# Serum metabolites (HILIC positive mode) in tumor-bearing female C57BL/6J mice fed grain-based chow or purified diets differing in cellulose and inulin

Serum was collected from female C57BL/6J mice with subcutaneous B16-OVA melanoma tumors. The mice had been fed either grain-based chow or refined purified diets containing low or high cellulose with 0, 1.9 or 8% inulin. All purified-diet groups received anti-PD-1 antibody, and chow-fed mice received either anti-PD-1 or an isotype control. Anti-PD-1 is an immune checkpoint inhibitor meant to boost T-cell attack on tumors.

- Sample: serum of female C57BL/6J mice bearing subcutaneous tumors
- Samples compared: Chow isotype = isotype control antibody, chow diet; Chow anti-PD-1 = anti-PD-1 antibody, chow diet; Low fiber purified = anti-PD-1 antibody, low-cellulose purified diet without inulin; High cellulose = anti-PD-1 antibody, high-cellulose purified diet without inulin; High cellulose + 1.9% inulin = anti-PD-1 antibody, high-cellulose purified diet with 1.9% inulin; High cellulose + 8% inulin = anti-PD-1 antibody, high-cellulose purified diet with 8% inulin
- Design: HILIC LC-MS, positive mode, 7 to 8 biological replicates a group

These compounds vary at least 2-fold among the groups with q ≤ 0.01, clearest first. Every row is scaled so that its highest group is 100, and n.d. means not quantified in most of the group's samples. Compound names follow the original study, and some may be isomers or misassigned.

metabolite,Chow isotype,Chow anti-PD-1,Low fiber purified,High cellulose,High cellulose + 1.9% inulin,High cellulose + 8% inulin
N-Acetylvaline,90,100,1,1,<1,<1
Proline betaine,95,100,<1,2,1,<1
N-Methylisoleucine,3,4,48,100,63,64
LPE 22:5,6,16,100,75,83,55
Phenylalanine,84,100,16,21,17,12
LPC 22:4,18,24,95,100,75,59
PC 20:5_16:0,93,100,27,32,30,24
DG 40:8,92,100,9,9,9,9
LPC 22:5,19,27,100,83,69,55
N-Acetylhistamine,71,100,29,25,33,19
DG 40:7,46,100,15,18,11,9
Homocitrulline,25,36,52,100,82,25
Pyroglutamine,87,100,33,45,35,33
Ornithine,65,100,47,54,59,33
Diaminopimelic acid,73,100,57,50,45,33
PC 17:0/22:6,82,100,46,49,38,45
N-Monomethylarginine,56,100,53,64,54,31
PC 16:0/16:1,44,46,95,100,89,70
Ribothymidine,75,100,43,51,50,24
PC 17:0/18:2,87,100,50,49,43,43
LPC 20:4,30,42,79,100,83,50
Glycerophosphocholine,28,71,62,100,70,39
PC 20:4_18:0,40,50,100,91,81,58
PC 30:1,29,43,100,99,72,63
PC 18:2_15:0,89,100,49,47,42,45
PE 20:4_19:0,45,57,100,90,89,65
DG 36:5,84,100,29,28,33,19
PC 18:2_17:1,89,100,46,47,38,42
Pipecolic acid,42,67,81,100,89,56
LPE 18:3,35,100,23,19,15,11
PC 22:6_19:0,85,100,58,50,40,44
PC 20:4_20:0,46,52,100,99,84,78
N-Acetylarginine,74,100,53,68,74,35
Formylglutathione,28,72,62,100,82,39
PC 22:6_20:2,100,50,52,29,15,19
PC 16:0/20:4,50,54,90,100,86,77
CAR 3:0,75,100,49,45,56,47
PS 30:1,50,53,100,82,69,20
CAR 16:1,39,37,89,100,50,72
Trimethylhistidine,100,69,35,48,37,26
Trimethylamine N-oxide,25,42,62,56,100,36
N-Acetylhistidine,100,77,53,67,63,36
Saringosterol,99,100,74,68,48,37
LPE 20:4,45,68,95,99,100,68
Riboflavin,60,100,52,58,67,34
PC 20:4_16:0,38,46,91,100,76,51
PE P-18:1/22:6,100,83,47,52,41,51
CAR 10:2,86,100,44,54,47,44
LPC 16:1,36,52,74,100,93,42
DG 36:4,82,100,43,38,49,32
N-Palmitoyltyrosine,48,100,34,36,28,26
PC P-34:2,100,95,69,55,51,47
CAR 18:1,48,51,92,100,63,76
PE 16:0/20:5,75,100,36,36,48,33
Pro-Thr,22,60,40,100,46,37
PE 18:2_18:1,91,100,58,50,58,51
PE 36:3,71,100,77,46,66,48
PE 42:7,95,100,48,53,43,50
PC 22:6_20:3,46,48,90,100,96,58
PC 18:1/20:4,40,47,99,99,100,53
alpha-Linolenoyl ethanolamide,43,73,100,93,66,40
7-Ketocholesterol,56,47,67,100,78,39
DG 38:6,57,100,67,59,61,31
Metalaxyl,97,100,63,64,57,32
Creatine phosphate,37,82,56,100,90,96
4-Guanidinobutanoic acid,93,100,50,47,55,41
CAR 18:1;OH,62,51,79,95,41,100
Nicotinamide,56,45,43,76,100,57
CAR 6:0,49,51,79,100,82,71
DG 38:5,47,65,100,86,100,55
SM 18:1;O2/14:0,45,48,95,100,71,64

Proline betaine, a betaine found in citrus and other plants, along with N-acetylvaline and DG 40:8, is close to baseline on all purified diets and high only in chow-fed mice. Several lysophospholipids carrying 22-carbon polyunsaturated chains (LPE 22:5, LPC 22:4, LPC 22:5) run higher on purified diets than on chow. Many identifications are putative library matches, and an isotype-control comparison exists only for chow.